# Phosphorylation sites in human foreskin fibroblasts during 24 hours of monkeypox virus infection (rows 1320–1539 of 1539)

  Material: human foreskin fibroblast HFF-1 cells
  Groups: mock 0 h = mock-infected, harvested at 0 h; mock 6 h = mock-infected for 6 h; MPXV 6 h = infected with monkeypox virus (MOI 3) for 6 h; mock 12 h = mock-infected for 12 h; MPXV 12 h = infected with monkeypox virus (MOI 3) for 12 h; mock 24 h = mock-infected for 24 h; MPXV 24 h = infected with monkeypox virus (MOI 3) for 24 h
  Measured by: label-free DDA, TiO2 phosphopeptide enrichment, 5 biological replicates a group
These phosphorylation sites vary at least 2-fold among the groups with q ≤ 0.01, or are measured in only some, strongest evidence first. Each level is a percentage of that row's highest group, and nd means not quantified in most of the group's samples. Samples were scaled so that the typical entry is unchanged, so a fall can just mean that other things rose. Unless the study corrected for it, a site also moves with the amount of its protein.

| Gene | Site | Protein id | Protein | mock 0 h | mock 6 h | MPXV 6 h | mock 12 h | MPXV 12 h | mock 24 h | MPXV 24 h |
| --- | --- | --- | --- | --- | --- | --- | --- | --- | --- | --- |
| PRPF38B | S529 | Q5VTL8 | Pre-mRNA-splicing factor 38B | 61 | 49 | 55 | 49 | 100 | 69 | 75 |
| BCL9L | S1017 | Q86UU0 | B-cell CLL/lymphoma 9-like protein | 48 | 57 | 100 | 69 | 85 | 73 | 61 |
| PDS5A | S1305 | Q29RF7 | Sister chromatid cohesion protein PDS5 homolog A | 48 | 74 | 79 | 84 | 60 | 100 | nd |
| MAP1S | S472 and/or S475 | Q66K74 | Microtubule-associated protein 1S | 70 | 100 | 53 | 85 | 49 | 72 | nd |
| ENTR1 | S247 | Q96C92 | Endosome-associated-trafficking regulator 1 | 100 | 73 | 67 | 72 | nd | 49 | nd |
| GORASP1 | T237 | Q9BQQ3 | Golgi reassembly-stacking protein 1 | 100 | nd | 88 | nd | nd | 50 | nd |
| PEAK1 | S568 | Q9H792 | Inactive tyrosine-protein kinase PEAK1 | 87 | 63 | 81 | 77 | 100 | 53 | nd |
| BMP2K | S1032 | Q9NSY1 | BMP-2-inducible protein kinase | 100 | 70 | 52 | nd | nd | nd | nd |
| SH3KBP1 | S511 | Q96B97 | SH3 domain-containing kinase-binding protein 1 | 70 | nd | 100 | 49 | 39 | nd | nd |
| NPR2 | S523 | P20594 | Atrial natriuretic peptide receptor 2 | 67 | 72 | 50 | 95 | 65 | 100 | 50 |
| CHD2 | S1369 | O14647 | Chromodomain-helicase-DNA-binding protein 2 | 49 | 63 | 67 | 65 | 98 | 83 | 100 |
| ERBIN | S602 and/or S603 | Q96RT1 | Erbin | 100 | 52 | 34 | nd | nd | nd | nd |
| CHD9 | S1468 and/or S1472 | Q3L8U1 | Chromodomain-helicase-DNA-binding protein 9 | 99 | 100 | 44 | nd | nd | nd | nd |
| ENTR1 | S243 | Q96C92 | Endosome-associated-trafficking regulator 1 | 100 | 83 | 61 | 72 | nd | 49 | nd |
| PTPN12 | S567 | Q05209 | Tyrosine-protein phosphatase non-receptor type 12 | 66 | 100 | nd | 47 | 21 | 56 | nd |
| EIF4B | S424 | P23588 | Eukaryotic translation initiation factor 4B | nd | nd | 88 | nd | 58 | 28 | 100 |
| PPIG | S744 | Q13427 | Peptidyl-prolyl cis-trans isomerase G | 100 | 40 | 35 | 31 | 23 | nd | nd |
| GATAD2B | T120 | Q8WXI9 | Transcriptional repressor p66-beta | 100 | 40 | 63 | 72 | nd | 43 | nd |
| HIRIP3 | S142 and/or S143 | Q9BW71 | HIRA-interacting protein 3 | 100 | 73 | 71 | 40 | nd | 54 | nd |
| H1-4 | T18 | P10412 | Histone H1.4 | nd | 99 | 59 | 84 | 54 | 100 | nd |
| NIFK | S247 | Q9BYG3 | MKI67 FHA domain-interacting nucleolar phosphoprotein | nd | nd | 89 | nd | 100 | nd | 50 |
| SIMC1 | S651 | Q8NDZ2 | SUMO-interacting motif-containing protein 1 | 86 | nd | 100 | nd | 65 | nd | 41 |
| SRPK1 | S51 | Q96SB4 | SRSF protein kinase 1 | 100 | nd | 67 | 44 | nd | nd | nd |
| SIPA1L1 | S1390 | O43166 | Signal-induced proliferation-associated 1-like protein 1 | 90 | 82 | 54 | 91 | 77 | 100 | nd |
| NUP133 | T63 | Q8WUM0 | Nuclear pore complex protein Nup133 | 100 | 81 | 61 | 51 | nd | 45 | nd |
| RPS2 | T293 | P15880 | Small ribosomal subunit protein uS5 | nd | nd | 45 | nd | 68 | nd | 100 |
| NIBAN1 | S596 | Q9BZQ8 | Protein Niban 1 | nd | 50 | nd | 100 | nd | 44 | nd |
| PTPN12 | S606 | Q05209 | Tyrosine-protein phosphatase non-receptor type 12 | 100 | nd | 69 | 37 | nd | nd | nd |
| CEP170 | T1058 | Q5SW79 | Centrosomal protein of 170 kDa | 100 | 56 | 63 | 55 | 38 | 36 | nd |
| BMP2K | S1029 | Q9NSY1 | BMP-2-inducible protein kinase | 100 | 70 | 48 | nd | nd | nd | nd |
| USP9X | S1600 | Q93008 | Ubiquitin carboxyl-terminal hydrolase 9X | 100 | 47 | 91 | 58 | nd | nd | nd |
| NIBAN1 | S582 | Q9BZQ8 | Protein Niban 1 | 57 | nd | 100 | nd | nd | nd | nd |
| NBAS | S473 | A2RRP1 | NBAS subunit of NRZ tethering complex | nd | 60 | 39 | 69 | 100 | 50 | nd |
| ROCK2 | S1137 | O75116 | Rho-associated protein kinase 2 | 100 | 74 | 77 | 63 | nd | 43 | nd |
| RALBP1 | S62 | Q15311 | RalA-binding protein 1 | 100 | 36 | 69 | 76 | nd | 54 | nd |
| CTNNA1 | S641 | P35221 | Catenin alpha-1 | 82 | 45 | 94 | 100 | 31 | nd | nd |
| H1-4 | S2 | P10412 | Histone H1.4 | nd | 100 | 48 | 100 | 77 | 97 | nd |
| SASH1 | S1031 | O94885 | SAM and SH3 domain-containing protein 1 | nd | 55 | 74 | nd | nd | nd | 100 |
| EEF2K | S74 | O00418 | Eukaryotic elongation factor 2 kinase | 81 | 92 | 55 | 100 | nd | 90 | nd |
| BCLAF1 | S259 | Q9NYF8 | Bcl-2-associated transcription factor 1 | 100 | 31 | 52 | 53 | 44 | 32 | nd |
| WDR20 | S434 | Q8TBZ3 | WD repeat-containing protein 20 | nd | nd | 100 | nd | nd | 50 | 77 |
| TNKS1BP1 | T875 | Q9C0C2 | 182 kDa tankyrase-1-binding protein | nd | nd | 51 | nd | nd | 100 | nd |
| CLASRP | S645 and/or S647 and/or S649 | Q8N2M8 | CLK4-associating serine/arginine rich protein | 100 | 49 | 54 | nd | nd | nd | nd |
| ACACA | S1263 | Q13085 | Acetyl-CoA carboxylase 1 | 100 | 50 | 68 | 56 | 50 | nd | nd |
| PARG | S316 | Q86W56 | Poly(ADP-ribose) glycohydrolase | nd | nd | nd | nd | nd | 42 | 100 |
| ESYT2 | T701 | A0FGR8 | Extended synaptotagmin-2 | nd | 51 | nd | nd | nd | nd | 100 |
| ATP2B1 | S1177 | P20020 | Plasma membrane calcium-transporting ATPase 1 | 98 | 80 | nd | 65 | 44 | 100 | 56 |
| EEF2K | S72 | O00418 | Eukaryotic elongation factor 2 kinase | 82 | nd | 55 | 100 | nd | 99 | nd |
| POLE3 | S122 | Q9NRF9 | DNA polymerase epsilon subunit 3 | 54 | 100 | 66 | nd | nd | 95 | nd |
| SRRM2 | S846 | Q9UQ35 | Serine/arginine repetitive matrix protein 2 | 40 | 48 | nd | nd | nd | 55 | 100 |
| NAB2 | S171 | Q15742 | NGFI-A-binding protein 2 | 71 | nd | 100 | 43 | 64 | nd | nd |
| SP100 | S407 and/or S409 and/or S410 | P23497 | Nuclear autoantigen Sp-100 | 100 | 75 | 37 | nd | nd | nd | nd |
| CEP170B | S986 and/or S988 | Q9Y4F5 | Centrosomal protein of 170 kDa protein B | 76 | 87 | 75 | 100 | 57 | 86 | nd |
| MDC1 | T378 | Q14676 | Mediator of DNA damage checkpoint protein 1 | 63 | 100 | 44 | 44 | nd | 43 | nd |
| BABAM1 | S29 | Q9NWV8 | BRISC and BRCA1-A complex member 1 | nd | 67 | nd | nd | nd | 51 | 100 |
| SMARCC2 | S813 | Q8TAQ2 | SWI/SNF complex subunit SMARCC2 | 100 | 37 | 49 | 48 | nd | 64 | nd |
| BCR | S122 | P11274 | Breakpoint cluster region protein | 100 | 62 | nd | 60 | nd | 55 | nd |
| IRS1 | T530 | P35568 | Insulin receptor substrate 1 | 58 | nd | nd | nd | 100 | nd | nd |
| WASHC2A/WASHC2C | S1180 | Q641Q2 | WASH complex subunit 2A | nd | 100 | nd | nd | 45 | nd | 67 |
| CTTN | T411 | Q14247 | Src substrate cortactin | 100 | nd | nd | nd | nd | 60 | 97 |
| CTNND1 | T916 | O60716 | Catenin delta-1 | 47 | 83 | 88 | 97 | 75 | 100 | nd |
| LMNA | S628 | P02545 | Prelamin-A/C | nd | 62 | nd | nd | 61 | 91 | 100 |
| AMOTL1 | T901 | Q8IY63 | Angiomotin-like protein 1 | nd | 100 | nd | 85 | 65 | 80 | 77 |
| SRGAP1 | S1005 | Q7Z6B7 | SLIT-ROBO Rho GTPase-activating protein 1 | 100 | 67 | 59 | 82 | 54 | 61 | nd |
| STK11IP | S389 | Q8N1F8 | Serine/threonine-protein kinase 11-interacting protein | 100 | 90 | 75 | 87 | 58 | 76 | nd |
| ATP2B1 | S1155 | P20020 | Plasma membrane calcium-transporting ATPase 1 | 65 | nd | 100 | 43 | nd | nd | nd |
| KANK2 | S151 | Q63ZY3 | KN motif and ankyrin repeat domain-containing protein 2 | 100 | 94 | 45 | nd | nd | 98 | nd |
| ESYT2 | S688 | A0FGR8 | Extended synaptotagmin-2 | 76 | 81 | 96 | 46 | 100 | nd | nd |
| GJA1 | S296 | P17302 | Gap junction alpha-1 protein | nd | nd | 100 | 54 | 37 | 38 | 48 |
| IGF2BP2 | S187 | Q9Y6M1 | Insulin-like growth factor 2 mRNA-binding protein 2 | nd | nd | nd | nd | 61 | nd | 100 |
| NIBAN1 | S592 | Q9BZQ8 | Protein Niban 1 | nd | nd | 48 | 100 | nd | 51 | nd |
| RB1 | T823 | P06400 | Retinoblastoma-associated protein | 55 | nd | nd | nd | nd | nd | 100 |
| KRI1 | S171 | Q8N9T8 | Protein KRI1 homolog | nd | 100 | 90 | 97 | nd | 57 | nd |
| TCF12 | S540 | Q99081 | Transcription factor 12 | nd | nd | 65 | 65 | nd | 100 | nd |
| EIF4G1 | T207 | Q04637 | Eukaryotic translation initiation factor 4 gamma 1 | nd | nd | 74 | 100 | nd | 68 | nd |
| THRAP3 | S51 | Q9Y2W1 | Thyroid hormone receptor-associated protein 3 | nd | nd | nd | 95 | 87 | 100 | 56 |
| PTPN12 | S603 | Q05209 | Tyrosine-protein phosphatase non-receptor type 12 | 100 | nd | 57 | 48 | nd | nd | nd |
| LMO7 | S249 | Q8WWI1 | LIM domain only protein 7 | 100 | 65 | 66 | 59 | nd | nd | nd |
| RNF4 | S94 and/or S95 | P78317 | E3 ubiquitin-protein ligase RNF4 | 58 | 75 | 93 | 75 | 73 | 100 | nd |
| LARP1 | S75 | Q6PKG0 | La-related protein 1 | 100 | nd | 58 | nd | nd | 64 | nd |
| RIN1 | S333 | Q13671 | Ras and Rab interactor 1 | 100 | 73 | 44 | 67 | nd | 66 | nd |
| CHAF1B | T433 | Q13112 | Chromatin assembly factor 1 subunit B | nd | 55 | nd | nd | nd | 100 | 52 |
| NCOR2 | S2058 | Q9Y618 | Nuclear receptor corepressor 2 | 62 | 61 | nd | 100 | 48 | 81 | nd |
| SH3KBP1 | S509 | Q96B97 | SH3 domain-containing kinase-binding protein 1 | 88 | nd | 100 | 70 | nd | nd | nd |
| TNS1 | S1517 | Q9HBL0 | Tensin-1 | 81 | 83 | 74 | 100 | 59 | 65 | nd |
| SRRM1 | S695 | Q8IYB3 | Serine/arginine repetitive matrix protein 1 | 91 | nd | 91 | 45 | 100 | nd | nd |
| TAF7 | S264 | Q15545 | Transcription initiation factor TFIID subunit 7 | nd | nd | 65 | nd | nd | 100 | nd |
| UNC93B1 | S547 and/or S550 | Q9H1C4 | Protein unc-93 homolog B1 | 95 | 81 | 51 | 100 | 86 | 100 | nd |
| NEXN | S564 | Q0ZGT2 | Nexilin | 71 | 66 | 77 | 75 | 78 | 100 | nd |
| TRIM24 | S1025 and/or S1028 | O15164 | Transcription intermediary factor 1-alpha | 96 | 100 | 92 | 67 | nd | nd | nd |
| RCOR3 | S156 | Q9P2K3 | REST corepressor 3 | 100 | 49 | 69 | 64 | nd | 66 | nd |
| DPYSL3 | T524 | Q14195 | Dihydropyrimidinase-related protein 3 | nd | 100 | 62 | nd | nd | 74 | nd |
| THRAP3 | S53 and/or S55 | Q9Y2W1 | Thyroid hormone receptor-associated protein 3 | nd | nd | nd | 95 | 87 | 100 | 56 |
| FCHO2 | S488 | Q0JRZ9 | F-BAR domain only protein 2 | nd | 76 | nd | nd | 100 | 55 | 86 |
| THRA | S18 | P10827 | Thyroid hormone receptor alpha | 80 | nd | 95 | 56 | 100 | nd | 83 |
| MB21D2 | S433 | Q8IYB1 | Nucleotidyltransferase MB21D2 | nd | nd | 100 | nd | 88 | nd | nd |
| MICALL2 | S653 | Q8IY33 | MICAL-like protein 2 | 93 | 100 | 70 | 51 | 62 | 61 | nd |
| ZNF532 | S298 | Q9HCE3 | Zinc finger protein 532 | 76 | nd | 63 | 100 | nd | 74 | nd |
| CD276 | S525 | Q5ZPR3 | CD276 antigen | nd | nd | 63 | nd | 70 | nd | 100 |
| ELAC2 | S208 | Q9BQ52 | Zinc phosphodiesterase ELAC protein 2 | 96 | 100 | 58 | 77 | 72 | 95 | nd |
| SIPA1L1 | S1393 | O43166 | Signal-induced proliferation-associated 1-like protein 1 | 85 | 82 | 54 | 90 | 77 | 100 | nd |
| RIF1 | S1688 | Q5UIP0 | Telomere-associated protein RIF1 | nd | nd | 65 | nd | nd | nd | 100 |
| KANK2 | T143 | Q63ZY3 | KN motif and ankyrin repeat domain-containing protein 2 | 100 | 97 | nd | 60 | 60 | 100 | nd |
| FCHO2 | S496 | Q0JRZ9 | F-BAR domain only protein 2 | nd | nd | nd | nd | 100 | 57 | 86 |
| TNS1 | S1413 | Q9HBL0 | Tensin-1 | 100 | 98 | 68 | nd | nd | nd | nd |
| CEP112 | S173 | Q8N8E3 | Centrosomal protein of 112 kDa | 100 | 67 | 63 | 75 | 87 | 63 | nd |
| CEP112 | S171 | Q8N8E3 | Centrosomal protein of 112 kDa | 100 | 67 | 81 | 75 | 87 | 63 | nd |
| ARHGAP17 | T753 | Q68EM7 | Rho GTPase-activating protein 17 | nd | 100 | 63 | nd | nd | nd | nd |
| EPRS1 | S885 | P07814 | Bifunctional glutamate/proline--tRNA ligase | nd | nd | 91 | nd | 100 | nd | 63 |
| RB1 | S612 | P06400 | Retinoblastoma-associated protein | 76 | nd | 100 | nd | nd | nd | nd |
| CHAMP1 | S173 | Q96JM3 | Chromosome alignment-maintaining phosphoprotein 1 | 57 | nd | 100 | nd | nd | nd | nd |
| IGFBP3 | S192 | P17936 | Insulin-like growth factor-binding protein 3 | 98 | 88 | 66 | 100 | nd | 86 | nd |
| SIPA1L1 | S1565 | O43166 | Signal-induced proliferation-associated 1-like protein 1 | 94 | 90 | 100 | nd | nd | 54 | nd |
| PALLD | S766 | Q8WX93 | Palladin | nd | nd | 78 | nd | 79 | nd | 100 |
| FLCN | S73 | Q8NFG4 | Folliculin | 93 | 94 | 66 | nd | nd | nd | 100 |
| PRRC2C | S924 | Q9Y520 | Protein PRRC2C | nd | nd | 100 | nd | 78 | nd | nd |
| DOP1B | S721 | Q9Y3R5 | Protein DOP1B | 69 | 66 | 89 | 88 | 100 | 70 | nd |
| NEB | Y1028 | P20929 | Nebulin | nd | nd | nd | 100 | nd | 69 | nd |
| RALY | T286 | Q9UKM9 | RNA-binding protein Raly | 100 | 69 | nd | nd | nd | nd | nd |
| YAP1 | S367 | P46937 | Transcriptional coactivator YAP1 | nd | nd | 70 | nd | nd | nd | 100 |
| ROCK2 | S1374 | O75116 | Rho-associated protein kinase 2 | 90 | 75 | nd | 83 | 100 | nd | nd |
| AKAP12 | S544 | Q02952 | A-kinase anchor protein 12 | 100 | 81 | 90 | 85 | 70 | 92 | nd |
| ADD1 | S355 | P35611 | Alpha-adducin | 74 | nd | nd | nd | nd | nd | 100 |
| TSHZ3 | S647 | Q63HK5 | Teashirt homolog 3 | 80 | 79 | 96 | 64 | 100 | 75 | nd |
| CAMK2D | S330 | Q13557 | Calcium/calmodulin-dependent protein kinase type II subunit delta | nd | nd | 100 | nd | 69 | nd | nd |
| ZC3H13 | S348 | Q5T200 | Zinc finger CCCH domain-containing protein 13 | 100 | nd | nd | nd | 90 | nd | nd |
| CEP162 | S1207 | Q5TB80 | Centrosomal protein of 162 kDa | 100 | nd | 84 | 93 | nd | 70 | nd |
| SIPA1L1 | S1443 | O43166 | Signal-induced proliferation-associated 1-like protein 1 | 100 | 98 | 74 | nd | nd | 82 | nd |
| CAMSAP1 | S575 | Q5T5Y3 | Calmodulin-regulated spectrin-associated protein 1 | nd | nd | 69 | 76 | 86 | 85 | 100 |
| SCAF1 | S734 and/or S738 | Q9H7N4 | Splicing factor, arginine/serine-rich 19 | 100 | 87 | 91 | 72 | 62 | nd | nd |
| ROCK2 | S1134 | O75116 | Rho-associated protein kinase 2 | 100 | nd | 80 | 63 | nd | nd | nd |
| NIBAN2 | S641 and/or S646 | Q96TA1 | Protein Niban 2 | nd | nd | nd | nd | 100 | nd | 70 |
| GBF1 | S1781 | Q92538 | Golgi-specific brefeldin A-resistance guanine nucleotide exchange factor 1 | nd | nd | 72 | nd | 77 | nd | 100 |
| HSP90AA1 | S252 | P07900 | Heat shock protein HSP 90-alpha | nd | 81 | 100 | 74 | nd | 66 | nd |
| RERE | S1106 and/or S1115 | Q9P2R6 | Arginine-glutamic acid dipeptide repeats protein | 76 | 96 | 100 | 67 | nd | nd | nd |
| INF2 | T1179 | Q27J81 | Inverted formin-2 | 100 | 83 | 65 | nd | nd | nd | nd |
| SMARCC2 | S399 | Q8TAQ2 | SWI/SNF complex subunit SMARCC2 | 100 | 74 | 78 | nd | nd | 93 | nd |
| RBM10 | S735 and/or S737 | P98175-2 | RNA-binding protein 10 | 100 | 95 | 68 | 87 | nd | 75 | nd |
| MAP1B | S1339 | P46821 | Microtubule-associated protein 1B | nd | 76 | 100 | 98 | nd | 94 | nd |
| FXR1 | S485 | P51114 | RNA-binding protein FXR1 | 98 | 76 | 77 | 100 | nd | 77 | nd |
| RIOK2 | S385 | Q9BVS4 | Serine/threonine-protein kinase RIO2 | 73 | 82 | 100 | nd | nd | nd | nd |
| PCM1 | S537 | Q15154 | Pericentriolar material 1 protein | 86 | 100 | 70 | nd | nd | 90 | nd |
| PCM1 | T530 and/or S533 | Q15154 | Pericentriolar material 1 protein | nd | 100 | 70 | nd | nd | 90 | nd |
| RERE | S1113 | Q9P2R6 | Arginine-glutamic acid dipeptide repeats protein | 76 | 96 | 100 | 70 | nd | nd | nd |
| SHROOM3 | S1490 | Q8TF72 | Protein Shroom3 | nd | 81 | 100 | nd | nd | nd | nd |
| NES | S1496 | P48681 | Nestin | 70 | 73 | 100 | nd | nd | nd | nd |
| SHROOM3 | S1497 | Q8TF72 | Protein Shroom3 | nd | 81 | 100 | nd | nd | nd | nd |
| KRI1 | S639 | Q8N9T8 | Protein KRI1 homolog | 100 | 74 | 92 | 95 | nd | nd | nd |
| SRPK1 | S309 | Q96SB4 | SRSF protein kinase 1 | 86 | 93 | 81 | nd | nd | 100 | nd |
| ZC3H13 | S346 | Q5T200 | Zinc finger CCCH domain-containing protein 13 | 100 | nd | nd | nd | 90 | nd | nd |
| KMT2A | S3511 | Q03164 | Histone-lysine N-methyltransferase 2A | nd | 72 | nd | nd | nd | nd | 100 |
| ACACA | S23 | Q13085 | Acetyl-CoA carboxylase 1 | nd | 78 | 76 | nd | 100 | nd | nd |
| NES | S1498 | P48681 | Nestin | nd | 73 | 100 | nd | nd | nd | nd |
| LPAR1 | S341 | Q92633 | Lysophosphatidic acid receptor 1 | nd | 100 | nd | nd | 83 | 75 | 83 |
| ILF3 | S384 | Q12906 | Interleukin enhancer-binding factor 3 | 100 | 77 | nd | 98 | nd | nd | nd |
| NOTCH4 | S125 and/or S128 | Q99466 | Neurogenic locus notch homolog protein 4 | nd | 100 | 82 | nd | nd | nd | nd |
| BRD8 | S579 | Q9H0E9 | Bromodomain-containing protein 8 | 100 | 86 | 81 | 100 | nd | nd | nd |
| MAP3K7 | T444 | O43318 | Mitogen-activated protein kinase kinase kinase 7 | 100 | nd | nd | nd | nd | 79 | nd |
| BRD8 | S585 | Q9H0E9 | Bromodomain-containing protein 8 | 100 | 86 | 81 | 100 | nd | nd | nd |
| PANK2 | S168 and/or S169 | Q9BZ23 | Pantothenate kinase 2, mitochondrial | 95 | nd | 84 | nd | 100 | nd | nd |
| SND1 | S7 | Q7KZF4 | Staphylococcal nuclease domain-containing protein 1 | nd | nd | nd | nd | 85 | nd | 100 |
| TTYH3 | S520 | Q9C0H2 | Protein tweety homolog 3 | 83 | nd | nd | 100 | nd | 94 | nd |
| RPS3 | T221 | P23396 | Small ribosomal subunit protein uS3 | 90 | 95 | 99 | 85 | nd | 100 | nd |
| PEX14 | S274 | O75381 | Peroxisomal membrane protein PEX14 | nd | nd | nd | 83 | nd | nd | 100 |
| DST | S2215 | Q03001 | Dystonin | 93 | 86 | 90 | 92 | nd | 100 | nd |
| HLCS | S79 | P50747 | Biotin--protein ligase | nd | 96 | nd | nd | 88 | 87 | 100 |
| SIPA1L1 | S1572 | O43166 | Signal-induced proliferation-associated 1-like protein 1 | nd | nd | 100 | nd | 91 | nd | nd |
| ZC3H11A/ZC3H11B | S761 | O75152 | Zinc finger CCCH domain-containing protein 11A | nd | nd | 100 | nd | nd | nd | 94 |
| PLEKHG2 | T1257 and/or S1261 | Q9H7P9 | Pleckstrin homology domain-containing family G member 2 | nd | nd | nd | nd | nd | 92 | 100 |
| WDR44 | S470 | Q5JSH3 | WD repeat-containing protein 44 | 97 | 95 | 100 | nd | nd | nd | nd |
| ANKZF1 | S56 | Q9H8Y5 | tRNA endonuclease ANKZF1 | nd | nd | 97 | nd | nd | nd | 100 |
| DNAJC1 | S430 | Q96KC8 | DnaJ homolog subfamily C member 1 | nd | 100 | nd | nd | nd | 93 | nd |
| PRR12 | S915 and/or S917 | Q9ULL5 | Proline-rich protein 12 | 94 | 94 | nd | 96 | nd | 100 | nd |
| PRRC2C | S926 | Q9Y520 | Protein PRRC2C | nd | nd | 100 | nd | 98 | nd | nd |
| IRS1 | S629 | P35568 | Insulin receptor substrate 1 | nd | nd | 96 | nd | 100 | nd | nd |
| IRS1 | S636 | P35568 | Insulin receptor substrate 1 | nd | nd | 97 | nd | 100 | nd | nd |
| CRTC1 | S151 | Q6UUV9 | CREB-regulated transcription coactivator 1 | nd | nd | 97 | nd | 100 | nd | nd |
| NSUN2 | S743 | Q08J23 | RNA cytosine C(5)-methyltransferase NSUN2 | nd | nd | nd | 98 | nd | nd | 100 |
| SPATA18 | S507 | Q8TC71 | Mitochondria-eating protein | 100 | nd | 98 | nd | nd | nd | nd |
| SPATA18 | S509 | Q8TC71 | Mitochondria-eating protein | 100 | nd | 98 | nd | nd | nd | nd |
| SRRM1 | S450 and/or S452 | Q8IYB3 | Serine/arginine repetitive matrix protein 1 | nd | nd | nd | nd | nd | nd | 100 |
| HNRNPA2B1 | S341 | P22626 | Heterogeneous nuclear ribonucleoproteins A2/B1 | nd | nd | nd | nd | nd | nd | 100 |
| NIBAN1 | T590 | Q9BZQ8 | Protein Niban 1 | nd | nd | nd | 100 | nd | nd | nd |
| RILPL1 | S259 | Q5EBL4 | RILP-like protein 1 | nd | nd | nd | nd | nd | nd | 100 |
| PRKCD | S664 | Q05655 | Protein kinase C delta type | nd | nd | 100 | nd | nd | nd | nd |
| MATR3 | S748 | P43243 | Matrin-3 | nd | 100 | nd | nd | nd | nd | nd |
| G2E3 | Y246 | Q7L622 | G2/M phase-specific E3 ubiquitin-protein ligase | nd | nd | nd | nd | 100 | nd | nd |
| DOP1B | S720 | Q9Y3R5 | Protein DOP1B | nd | nd | nd | nd | nd | nd | 100 |
| ZYX | S150 | Q15942 | Zyxin | nd | nd | nd | nd | nd | nd | 100 |
| ARFGEF2 | S1514 | Q9Y6D5 | Brefeldin A-inhibited guanine nucleotide-exchange protein 2 | 100 | nd | nd | nd | nd | nd | nd |
| ENSA | S2 | O43768 | Alpha-endosulfine | nd | nd | nd | nd | nd | nd | 100 |
| NCBP1 | S7 | Q09161 | Nuclear cap-binding protein subunit 1 | nd | nd | nd | nd | nd | nd | 100 |
| FLCN | S71 | Q8NFG4 | Folliculin | nd | nd | nd | nd | nd | 100 | nd |
| ROCK1 | S1341 | Q13464 | Rho-associated protein kinase 1 | nd | nd | nd | nd | nd | nd | 100 |
| USP9X | S588 | Q93008 | Ubiquitin carboxyl-terminal hydrolase 9X | nd | nd | nd | nd | nd | nd | 100 |
| ABCC1 | S930 | P33527 | Multidrug resistance-associated protein 1 | nd | nd | nd | nd | nd | nd | 100 |
| TNKS1BP1 | S1328 | Q9C0C2 | 182 kDa tankyrase-1-binding protein | nd | nd | nd | nd | nd | nd | 100 |
| EIF4B | T506 | P23588 | Eukaryotic translation initiation factor 4B | nd | nd | nd | nd | nd | nd | 100 |
| ROCK1 | S1336 | Q13464 | Rho-associated protein kinase 1 | nd | nd | nd | nd | nd | nd | 100 |
| TBC1D9B | S427 | Q66K14 | TBC1 domain family member 9B | nd | nd | nd | nd | nd | nd | 100 |
| PARG | S323 | Q86W56 | Poly(ADP-ribose) glycohydrolase | nd | nd | nd | nd | nd | nd | 100 |
| PIKFYVE | S20 | Q9Y2I7 | 1-phosphatidylinositol 3-phosphate 5-kinase | nd | nd | 100 | nd | nd | nd | nd |
| PCBP1 | S189 | Q15365 | Poly(rC)-binding protein 1 | nd | nd | 100 | nd | nd | nd | nd |
| PALLD | S755 | Q8WX93 | Palladin | nd | nd | nd | 100 | nd | nd | nd |
| LIMA1 | S368 | Q9UHB6 | LIM domain and actin-binding protein 1 | nd | nd | 100 | nd | nd | nd | nd |
| CWC22 | S829 | Q9HCG8 | Pre-mRNA-splicing factor CWC22 homolog | nd | nd | nd | nd | nd | nd | 100 |
| DYNC1I2 | S97 | Q13409 | Cytoplasmic dynein 1 intermediate chain 2 | nd | nd | nd | nd | 100 | nd | nd |
| AMFR | S509 | Q9UKV5 | E3 ubiquitin-protein ligase AMFR | nd | nd | 100 | nd | nd | nd | nd |
| GOLPH3 | S36 | Q9H4A6 | Golgi phosphoprotein 3 | nd | nd | nd | nd | nd | 100 | nd |
| YBX1 | S314 | P67809 | Y-box-binding protein 1 | 100 | nd | nd | nd | nd | nd | nd |
| OPTN | T525 | Q96CV9 | Optineurin | nd | nd | nd | nd | 100 | nd | nd |
| ARFGEF2 | S277 | Q9Y6D5 | Brefeldin A-inhibited guanine nucleotide-exchange protein 2 | nd | nd | nd | nd | nd | nd | 100 |
| RSL1D1 | T423 | O76021 | Ribosomal L1 domain-containing protein 1 | nd | nd | nd | 100 | nd | nd | nd |
| ADRM1 | S405 | Q16186 | Proteasomal ubiquitin receptor ADRM1 | nd | nd | nd | nd | nd | nd | 100 |
| ZNF185 | T158 | O15231 | Zinc finger protein 185 | 100 | nd | nd | nd | nd | nd | nd |
| GOLIM4 | T648 | O00461 | Golgi integral membrane protein 4 | nd | nd | nd | nd | nd | nd | 100 |
| RBSN | S219 | Q9H1K0 | Rabenosyn-5 | nd | nd | nd | nd | nd | nd | 100 |
| CYBRD1 | S253 | Q53TN4 | Plasma membrane ascorbate-dependent reductase CYBRD1 | nd | nd | nd | nd | nd | nd | 100 |
| WDR44 | S162 | Q5JSH3 | WD repeat-containing protein 44 | nd | nd | nd | nd | nd | 100 | nd |
| SMG8 | S668 | Q8ND04 | Nonsense-mediated mRNA decay factor SMG8 | nd | nd | nd | nd | nd | nd | 100 |